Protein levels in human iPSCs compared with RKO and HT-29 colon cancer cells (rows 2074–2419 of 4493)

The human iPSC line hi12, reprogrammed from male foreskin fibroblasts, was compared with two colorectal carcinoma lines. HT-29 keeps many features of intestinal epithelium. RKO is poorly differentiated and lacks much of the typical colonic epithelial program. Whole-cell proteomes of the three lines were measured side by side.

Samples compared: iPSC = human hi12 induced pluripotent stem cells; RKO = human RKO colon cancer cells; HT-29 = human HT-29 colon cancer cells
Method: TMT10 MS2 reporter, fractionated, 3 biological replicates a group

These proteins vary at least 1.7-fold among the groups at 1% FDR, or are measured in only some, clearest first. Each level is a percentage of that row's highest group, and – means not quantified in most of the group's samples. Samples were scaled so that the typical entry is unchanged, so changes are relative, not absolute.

NCDN; iPSC = 67, RKO = 100, HT-29 = 40
NCBP1; iPSC = 42, RKO = 100, HT-29 = 39
TASOR2; iPSC = 40, RKO = 100, HT-29 = 53
TAF15; iPSC = 64, RKO = 42, HT-29 = 100
PCLAF; iPSC = 35, RKO = 44, HT-29 = 100
BTBD1; iPSC = 32, RKO = 100, HT-29 = 49
FRMD8; iPSC = 68, RKO = 36, HT-29 = 100
ATG3; iPSC = 39, RKO = 53, HT-29 = 100
FBXO31; iPSC = 19, RKO = 100, HT-29 = 16
NOM1; iPSC = 50, RKO = 100, HT-29 = 43
MBP; iPSC = 34, RKO = 31, HT-29 = 100
KANK1; iPSC = 100, RKO = 40, HT-29 = 82
FASTKD5; iPSC = 43, RKO = 100, HT-29 = 36
RCN1; iPSC = 100, RKO = 94, HT-29 = 43
HDAC1; iPSC = 40, RKO = 100, HT-29 = 53
GPATCH1; iPSC = 62, RKO = 31, HT-29 = 100
CAV1; iPSC = 100, RKO = 56, HT-29 = 31
LYRM2; iPSC = 32, RKO = 97, HT-29 = 100
BCL7A; iPSC = 31, RKO = 100, HT-29 = 48
DHTKD1; iPSC = 100, RKO = 33, HT-29 = 46
PPIL3; iPSC = 36, RKO = 100, HT-29 = 52
ZBTB38; iPSC = 28, RKO = 100, HT-29 = 28
COL6A1; iPSC = 100, RKO = 57, HT-29 = 37
PDK3; iPSC = 94, RKO = 100, HT-29 = 29
CYC1; iPSC = 42, RKO = 100, HT-29 = 36
PFDN2; iPSC = 40, RKO = 63, HT-29 = 100
RAE1; iPSC = 48, RKO = 39, HT-29 = 100
MXRA5; iPSC = 74, RKO = 19, HT-29 = 100
MPP7; iPSC = 54, RKO = 29, HT-29 = 100
SMPD2; iPSC = 83, RKO = 27, HT-29 = 100
TRAPPC5; iPSC = 62, RKO = 100, HT-29 = 31
MED14; iPSC = 50, RKO = 100, HT-29 = 38
UBE2D3; iPSC = 100, RKO = 38, HT-29 = 93
MT-CO2; iPSC = 41, RKO = 100, HT-29 = 35
PASK; iPSC = 100, RKO = 90, HT-29 = 32
GTF3C6; iPSC = 49, RKO = 100, HT-29 = 31
FANCD2; iPSC = 100, RKO = 68, HT-29 = 42
SKIC3; iPSC = 87, RKO = 40, HT-29 = 100
FARS2; iPSC = 60, RKO = 100, HT-29 = 22
PRELID3B; iPSC = 13, RKO = 52, HT-29 = 100
KIF13A; iPSC = 57, RKO = 40, HT-29 = 100
MTF2; iPSC = 68, RKO = 100, HT-29 = 34
CTSK; iPSC = 43, RKO = 100, HT-29 = 18
SEL1L; iPSC = 63, RKO = 100, HT-29 = 35
ERICH5; iPSC = 50, RKO = 100, HT-29 = 33
HMGN4; iPSC = 41, RKO = 100, HT-29 = 57
RAB3GAP1; iPSC = 52, RKO = 100, HT-29 = 41
HADHB; iPSC = 43, RKO = 100, HT-29 = 66
BPHL; iPSC = 100, RKO = 58, HT-29 = 34
DYSF; iPSC = 100, RKO = 28, HT-29 = 48
MCM5; iPSC = 100, RKO = 43, HT-29 = 57
NECAP1; iPSC = 35, RKO = 100, HT-29 = 46
YWHAG; iPSC = 63, RKO = 43, HT-29 = 100
HYCC1; iPSC = 100, RKO = 32, HT-29 = 31
ARRDC1; iPSC = 34, RKO = 100, HT-29 = 83
NANS; iPSC = 43, RKO = 57, HT-29 = 100
FN3KRP; iPSC = 37, RKO = 36, HT-29 = 100
PJA1; iPSC = 100, RKO = 29, HT-29 = 39
PSMD9; iPSC = 40, RKO = 100, HT-29 = 68
MB21D2; iPSC = 100, RKO = 31, HT-29 = 36
PTCD1; iPSC = 59, RKO = 100, HT-29 = 38
TMEM131L; iPSC = 100, RKO = 37, HT-29 = 45
ZCCHC7; iPSC = 77, RKO = 100, HT-29 = 34
GSTZ1; iPSC = 100, RKO = 32, HT-29 = 50
SLC43A2; iPSC = 100, RKO = 31, HT-29 = 67
PSMD1; iPSC = 70, RKO = 100, HT-29 = 42
HMGB1/HMGB1P1; iPSC = 37, RKO = 72, HT-29 = 100
MRTFA; iPSC = 100, RKO = 29, HT-29 = 50
EIF3CL; iPSC = 100, RKO = –, HT-29 = 26
MAP2K3; iPSC = 40, RKO = 100, HT-29 = 55
PELP1; iPSC = 100, RKO = 39, HT-29 = 81
PTK2; iPSC = 42, RKO = 100, HT-29 = 78
ST13/ST13P5; iPSC = 58, RKO = 100, HT-29 = 38
ZMIZ1; iPSC = 100, RKO = 35, HT-29 = 90
H2BC13; iPSC = 47, RKO = 33, HT-29 = 100
PKM; iPSC = 44, RKO = 82, HT-29 = 100
DIDO1; iPSC = 95, RKO = 44, HT-29 = 100
VWA8; iPSC = 44, RKO = 96, HT-29 = 100
GCFC2; iPSC = 50, RKO = 100, HT-29 = 34
NCK2; iPSC = 100, RKO = 36, HT-29 = 48
FIS1; iPSC = 45, RKO = 41, HT-29 = 100
P3H4; iPSC = 100, RKO = 86, HT-29 = 30
ETV3; iPSC = 100, RKO = 37, HT-29 = 23
SWAP70; iPSC = 100, RKO = 91, HT-29 = 44
BCS1L; iPSC = 30, RKO = 100, HT-29 = 35
POLK; iPSC = 32, RKO = 100, HT-29 = 74
ISCA2; iPSC = 100, RKO = 59, HT-29 = 35
C5orf24; iPSC = 30, RKO = 85, HT-29 = 100
SIRT2; iPSC = 33, RKO = 90, HT-29 = 100
HMG20A; iPSC = 53, RKO = 36, HT-29 = 100
KIF7; iPSC = 82, RKO = 100, HT-29 = 40
ATP6V0A2; iPSC = 100, RKO = 39, HT-29 = 66
NAPA; iPSC = 40, RKO = 71, HT-29 = 100
SFT2D2; iPSC = 41, RKO = 39, HT-29 = 100
SPATS2L; iPSC = 100, RKO = 43, HT-29 = 65
HMGXB4; iPSC = 100, RKO = 37, HT-29 = 33
ATP6V0C; iPSC = 49, RKO = 100, HT-29 = 26
APBB2; iPSC = 100, RKO = 84, HT-29 = 30
EIF6; iPSC = 41, RKO = 48, HT-29 = 100
GOLPH3; iPSC = 60, RKO = 37, HT-29 = 100
STAT6; iPSC = 38, RKO = 100, HT-29 = 87
AURKA; iPSC = 89, RKO = 41, HT-29 = 100
SQSTM1; iPSC = 31, RKO = 54, HT-29 = 100
COQ9; iPSC = 32, RKO = 52, HT-29 = 100
COPZ1; iPSC = 35, RKO = 38, HT-29 = 100
NUDT2; iPSC = 70, RKO = 33, HT-29 = 100
COX18; iPSC = 91, RKO = 100, HT-29 = 32
EDEM3; iPSC = 40, RKO = 36, HT-29 = 100
BPNT1; iPSC = 40, RKO = 68, HT-29 = 100
CRLF3; iPSC = 57, RKO = 100, HT-29 = 34
IBA57; iPSC = 72, RKO = 34, HT-29 = 100
LRRC58; iPSC = 19, RKO = 35, HT-29 = 100
PGGT1B; iPSC = 62, RKO = 100, HT-29 = 29
SATB1; iPSC = 51, RKO = 100, HT-29 = 42
MCL1; iPSC = 62, RKO = 100, HT-29 = 34
FRA10AC1; iPSC = 48, RKO = 100, HT-29 = 37
RALGAPA2; iPSC = 46, RKO = 37, HT-29 = 100
ZCRB1; iPSC = 42, RKO = 100, HT-29 = 30
MTERF3; iPSC = 47, RKO = 100, HT-29 = 40
CNPY4; iPSC = 100, RKO = 28, HT-29 = 55
RSPRY1; iPSC = 49, RKO = 100, HT-29 = 34
ARHGAP35; iPSC = 66, RKO = 44, HT-29 = 100
VMP1; iPSC = 29, RKO = 100, HT-29 = 34
PPFIBP2; iPSC = 36, RKO = 29, HT-29 = 100
TRIM11; iPSC = 80, RKO = 32, HT-29 = 100
ITPK1; iPSC = 71, RKO = 100, HT-29 = 35
ZDHHC5; iPSC = 37, RKO = 51, HT-29 = 100
GCC2; iPSC = 51, RKO = 45, HT-29 = 100
FOXK2; iPSC = 59, RKO = 100, HT-29 = 39
CSK; iPSC = 43, RKO = 100, HT-29 = 81
HDGFL2; iPSC = 100, RKO = 42, HT-29 = 81
PSMA5; iPSC = 40, RKO = 100, HT-29 = 46
CDK5; iPSC = 32, RKO = 100, HT-29 = 62
RAB13; iPSC = 100, RKO = 89, HT-29 = 40
GLMN; iPSC = 100, RKO = 54, HT-29 = 37
GCLC; iPSC = 45, RKO = 46, HT-29 = 100
INPP5K; iPSC = 36, RKO = 47, HT-29 = 100
MPZL1; iPSC = 35, RKO = 100, HT-29 = 39
ALS2; iPSC = 85, RKO = 100, HT-29 = 32
GALNT12; iPSC = 68, RKO = 28, HT-29 = 100
YJU2; iPSC = 100, RKO = 41, HT-29 = 52
PSRC1; iPSC = 100, RKO = 23, HT-29 = 36
PLEKHA5; iPSC = 100, RKO = 40, HT-29 = 69
GLRX5; iPSC = 68, RKO = 100, HT-29 = 27
HMCES; iPSC = 44, RKO = 74, HT-29 = 100
VAPA; iPSC = 41, RKO = 68, HT-29 = 100
SKA1; iPSC = 100, RKO = 38, HT-29 = 40
ABCF2; iPSC = 45, RKO = 97, HT-29 = 100
PHF14; iPSC = 52, RKO = 42, HT-29 = 100
LDB1; iPSC = 100, RKO = 37, HT-29 = 67
AIP; iPSC = 41, RKO = 84, HT-29 = 100
TUBGCP4; iPSC = 33, RKO = 100, HT-29 = 35
VPS26A; iPSC = 40, RKO = 100, HT-29 = 50
APEH; iPSC = 79, RKO = 44, HT-29 = 100
SLC27A2; iPSC = 41, RKO = 100, HT-29 = 96
SCAMP4; iPSC = 36, RKO = 100, HT-29 = 50
ERLIN2; iPSC = 100, RKO = 92, HT-29 = 41
FHOD1; iPSC = 63, RKO = 100, HT-29 = 44
PRKAR2A; iPSC = 42, RKO = 80, HT-29 = 100
ZNF813; iPSC = 83, RKO = 100, HT-29 = 22
FECH; iPSC = 62, RKO = 100, HT-29 = 37
PDAP1; iPSC = 41, RKO = 79, HT-29 = 100
METTL5; iPSC = 54, RKO = 100, HT-29 = 39
PYROXD1; iPSC = 36, RKO = 100, HT-29 = 83
TBCE; iPSC = 100, RKO = 44, HT-29 = 74
RBFA; iPSC = 100, RKO = 33, HT-29 = 66
PIGK; iPSC = 42, RKO = 100, HT-29 = 28
MAPK9; iPSC = 52, RKO = 100, HT-29 = 38
HMOX2; iPSC = 44, RKO = 69, HT-29 = 100
MAP3K20; iPSC = 41, RKO = 90, HT-29 = 100
TRIM28; iPSC = 100, RKO = 51, HT-29 = 45
ME2; iPSC = 46, RKO = 100, HT-29 = 37
TYW5; iPSC = 71, RKO = 100, HT-29 = 41
OGFOD1; iPSC = 68, RKO = 100, HT-29 = 44
RAB21; iPSC = 41, RKO = 47, HT-29 = 100
CLIP1; iPSC = 45, RKO = 100, HT-29 = 97
GINS1; iPSC = 100, RKO = 89, HT-29 = 36
PHC2; iPSC = 32, RKO = 100, HT-29 = 43
RAB29; iPSC = 29, RKO = 100, HT-29 = 29
FHL2; iPSC = 39, RKO = 100, HT-29 = 71
WRN; iPSC = 100, RKO = 75, HT-29 = 43
KATNB1; iPSC = 75, RKO = 100, HT-29 = 31
PRC1; iPSC = 41, RKO = 46, HT-29 = 100
TAF12; iPSC = 46, RKO = 36, HT-29 = 100
NDC1; iPSC = 100, RKO = 35, HT-29 = 100
CCDC167; iPSC = 36, RKO = 34, HT-29 = 100
CDC34; iPSC = 100, RKO = 79, HT-29 = 39
RNF214; iPSC = 100, RKO = 45, HT-29 = 68
SPIRE1; iPSC = 76, RKO = 100, HT-29 = 31
TRIM25; iPSC = 44, RKO = 82, HT-29 = 100
GM2A; iPSC = 100, RKO = 35, HT-29 = 43
PEX5; iPSC = 37, RKO = 100, HT-29 = 34
POLR1E; iPSC = 82, RKO = 43, HT-29 = 100
CDK14; iPSC = 33, RKO = 29, HT-29 = 100
FKBP3; iPSC = 100, RKO = 51, HT-29 = 42
VAV2; iPSC = 39, RKO = 100, HT-29 = 44
TSTD1; iPSC = 29, RKO = 63, HT-29 = 100
MYO1C; iPSC = 41, RKO = 55, HT-29 = 100
RABEP1; iPSC = 57, RKO = 100, HT-29 = 45
TUFT1; iPSC = 44, RKO = 39, HT-29 = 100
CNTNAP1; iPSC = 27, RKO = 100, HT-29 = 38
HK1; iPSC = 100, RKO = 48, HT-29 = 44
TUT4; iPSC = 100, RKO = 68, HT-29 = 41
CCDC186; iPSC = 44, RKO = 42, HT-29 = 100
IRF2BPL; iPSC = 100, RKO = 74, HT-29 = 40
RHOF; iPSC = 27, RKO = 100, HT-29 = 22
MFN1; iPSC = 67, RKO = 100, HT-29 = 44
CKAP4; iPSC = 100, RKO = 89, HT-29 = 43
NFYC; iPSC = 100, RKO = 40, HT-29 = 74
ENTPD6; iPSC = 42, RKO = 30, HT-29 = 100
DDX24; iPSC = 81, RKO = 100, HT-29 = 41
RER1; iPSC = 64, RKO = 39, HT-29 = 100
MAP1S; iPSC = 100, RKO = 88, HT-29 = 43
KATNAL1; iPSC = 84, RKO = 100, HT-29 = 23
ARCN1; iPSC = 52, RKO = 46, HT-29 = 100
PPP1R16A; iPSC = 27, RKO = 100, HT-29 = 54
HS2ST1; iPSC = 38, RKO = 49, HT-29 = 100
EPHX1; iPSC = 100, RKO = 32, HT-29 = 50
COMMD2; iPSC = 29, RKO = 100, HT-29 = 67
COIL; iPSC = 100, RKO = 45, HT-29 = 66
SLFN5; iPSC = 35, RKO = 100, HT-29 = 66
RAB4A; iPSC = 100, RKO = 36, HT-29 = 92
UNG; iPSC = 59, RKO = 33, HT-29 = 100
CTU2; iPSC = 41, RKO = 100, HT-29 = 47
NOLC1; iPSC = 71, RKO = 41, HT-29 = 100
GAN; iPSC = 100, RKO = 39, HT-29 = 91
DTWD1; iPSC = 51, RKO = 100, HT-29 = 29
RBM42; iPSC = 55, RKO = 39, HT-29 = 100
TCF12; iPSC = 100, RKO = 39, HT-29 = 53
REXO4; iPSC = 42, RKO = 100, HT-29 = 63
LSM11; iPSC = 27, RKO = 47, HT-29 = 100
SORD; iPSC = 45, RKO = 49, HT-29 = 100
ECD; iPSC = 100, RKO = 70, HT-29 = 39
CDV3; iPSC = 43, RKO = 100, HT-29 = 54
ATG5; iPSC = 81, RKO = 38, HT-29 = 100
IKBKB; iPSC = 54, RKO = 100, HT-29 = 41
WDR4; iPSC = 90, RKO = 100, HT-29 = 42
ANAPC10; iPSC = 29, RKO = 100, HT-29 = 19
RNH1; iPSC = 43, RKO = 100, HT-29 = 97
CLPP; iPSC = 36, RKO = 100, HT-29 = 63
ATP6V1H; iPSC = 46, RKO = 100, HT-29 = 34
PFDN6; iPSC = 44, RKO = 79, HT-29 = 100
FAM241B; iPSC = 100, RKO = 98, HT-29 = 32
GRK2; iPSC = 47, RKO = 36, HT-29 = 100
COMMD10; iPSC = 33, RKO = 100, HT-29 = 39
RSU1; iPSC = 100, RKO = 53, HT-29 = 44
CDK4; iPSC = 43, RKO = 100, HT-29 = 29
SNX5; iPSC = 69, RKO = 43, HT-29 = 100
RASSF7; iPSC = 54, RKO = 37, HT-29 = 100
CHD3; iPSC = 34, RKO = 100, HT-29 = 36
USP13; iPSC = 100, RKO = 64, HT-29 = 38
SPINDOC; iPSC = 100, RKO = 97, HT-29 = 23
RANBP1; iPSC = 43, RKO = 57, HT-29 = 100
RNF34; iPSC = 100, RKO = 44, HT-29 = 37
C2orf49; iPSC = 38, RKO = 100, HT-29 = 42
LRP10; iPSC = 29, RKO = 40, HT-29 = 100
SMOC1; iPSC = 25, RKO = 100, HT-29 = 28
DNAJC9; iPSC = 45, RKO = 72, HT-29 = 100
CPD; iPSC = 72, RKO = 45, HT-29 = 100
ELMOD2; iPSC = 80, RKO = 100, HT-29 = 37
SRPRA; iPSC = 44, RKO = 56, HT-29 = 100
ST7; iPSC = 44, RKO = 100, HT-29 = 35
PRDX6; iPSC = 90, RKO = 100, HT-29 = 42
FKBP14; iPSC = 100, RKO = 44, HT-29 = 35
HDDC3; iPSC = 32, RKO = 45, HT-29 = 100
SDHA; iPSC = 46, RKO = 62, HT-29 = 100
EXD2; iPSC = 100, RKO = 40, HT-29 = 39
TIGAR; iPSC = 38, RKO = 100, HT-29 = 59
COPG2; iPSC = 100, RKO = 41, HT-29 = 67
PLOD1; iPSC = 68, RKO = 100, HT-29 = 39
STT3B; iPSC = 70, RKO = 100, HT-29 = 35
FIBP; iPSC = 63, RKO = 100, HT-29 = 39
CASK; iPSC = 100, RKO = 42, HT-29 = 69
POGZ; iPSC = 100, RKO = 44, HT-29 = 48
JPT2; iPSC = 77, RKO = 45, HT-29 = 100
PA2G4; iPSC = 43, RKO = 100, HT-29 = 71
SEC23B; iPSC = 73, RKO = 44, HT-29 = 100
SLC38A1; iPSC = 45, RKO = 100, HT-29 = 39
STAM2; iPSC = 45, RKO = 100, HT-29 = 82
PPP3CC; iPSC = 56, RKO = 33, HT-29 = 100
CFI; iPSC = 70, RKO = 35, HT-29 = 100
TCAF1; iPSC = 41, RKO = 100, HT-29 = 45
ARL6; iPSC = 36, RKO = 100, HT-29 = 34
ANAPC5; iPSC = 50, RKO = 100, HT-29 = 36
DUSP23; iPSC = 100, RKO = 99, HT-29 = 37
PEPD; iPSC = 100, RKO = 77, HT-29 = 44
SGPP1; iPSC = 40, RKO = 100, HT-29 = 38
FBLL1; iPSC = 59, RKO = 100, HT-29 = 24
MTMR1; iPSC = 47, RKO = 95, HT-29 = 100
PPP1R11; iPSC = 43, RKO = 100, HT-29 = 90
FN1; iPSC = 100, RKO = 44, HT-29 = 38
BICRA; iPSC = 100, RKO = 31, HT-29 = 87
SLC39A10; iPSC = 100, RKO = 55, HT-29 = 42
MEX3D; iPSC = 100, RKO = 80, HT-29 = 36
VBP1; iPSC = 41, RKO = 60, HT-29 = 100
MAFG; iPSC = 39, RKO = 100, HT-29 = 74
STRN3; iPSC = 65, RKO = 100, HT-29 = 44
LRRC59; iPSC = 44, RKO = 61, HT-29 = 100
RNF185; iPSC = 56, RKO = 39, HT-29 = 100
C2CD4C; iPSC = 98, RKO = 100, HT-29 = 38
N4BP3; iPSC = 100, RKO = 46, HT-29 = 44
PMVK; iPSC = 68, RKO = 45, HT-29 = 100
MIF4GD; iPSC = 63, RKO = 35, HT-29 = 100
CDC20; iPSC = 100, RKO = 41, HT-29 = 43
ENTPD5; iPSC = 31, RKO = 60, HT-29 = 100
DLC1; iPSC = 54, RKO = 100, HT-29 = 34
TMEM120A; iPSC = 36, RKO = 42, HT-29 = 100
BEND3; iPSC = 100, RKO = 37, HT-29 = 40
EHD2; iPSC = 42, RKO = 41, HT-29 = 100
PPP2R2A; iPSC = 100, RKO = 93, HT-29 = 44
NEMP1; iPSC = 39, RKO = 100, HT-29 = 38
ZFYVE19; iPSC = 43, RKO = 66, HT-29 = 100
CTSA; iPSC = 43, RKO = 81, HT-29 = 100
IARS1; iPSC = 56, RKO = 100, HT-29 = 44
FARP2; iPSC = 38, RKO = 40, HT-29 = 100
CYCS; iPSC = 100, RKO = 69, HT-29 = 45
RRM2; iPSC = 50, RKO = 100, HT-29 = 43
FAM118A; iPSC = 36, RKO = 41, HT-29 = 100
DLG3; iPSC = 80, RKO = 40, HT-29 = 100
TANC1; iPSC = 39, RKO = 100, HT-29 = 74
SH2B3; iPSC = 33, RKO = 100, HT-29 = 39
CDK13; iPSC = 76, RKO = 43, HT-29 = 100
NOVA2; iPSC = 100, RKO = 40, HT-29 = 87
TNRC6A; iPSC = 77, RKO = 33, HT-29 = 100
TMBIM1; iPSC = 34, RKO = 26, HT-29 = 100
SCPEP1; iPSC = 100, RKO = 78, HT-29 = 34
RABGEF1; iPSC = 50, RKO = 100, HT-29 = 41
BUB1; iPSC = 100, RKO = 86, HT-29 = 41
VASH2; iPSC = 100, RKO = 43, HT-29 = 31
IPPK; iPSC = 37, RKO = 100, HT-29 = 53
NDUFA8; iPSC = 39, RKO = 100, HT-29 = 56
MTMR9; iPSC = 100, RKO = 47, HT-29 = 37
GINS3; iPSC = 88, RKO = 100, HT-29 = 44
MSTO1; iPSC = 100, RKO = 43, HT-29 = 66
TJAP1; iPSC = 100, RKO = 69, HT-29 = 44
POLR3H; iPSC = 60, RKO = 100, HT-29 = 34
SPAG7; iPSC = 100, RKO = 53, HT-29 = 39
PLBD1; iPSC = 55, RKO = 100, HT-29 = 26
CENPB; iPSC = 34, RKO = 83, HT-29 = 100
MTURN; iPSC = 30, RKO = 78, HT-29 = 100
RABIF; iPSC = 34, RKO = 100, HT-29 = 52
STARD4; iPSC = 96, RKO = 33, HT-29 = 100
TSEN34; iPSC = 40, RKO = 100, HT-29 = 83
APTX; iPSC = 48, RKO = 100, HT-29 = 30
DGKA; iPSC = 64, RKO = 100, HT-29 = 35
RPS6KA3; iPSC = 43, RKO = 77, HT-29 = 100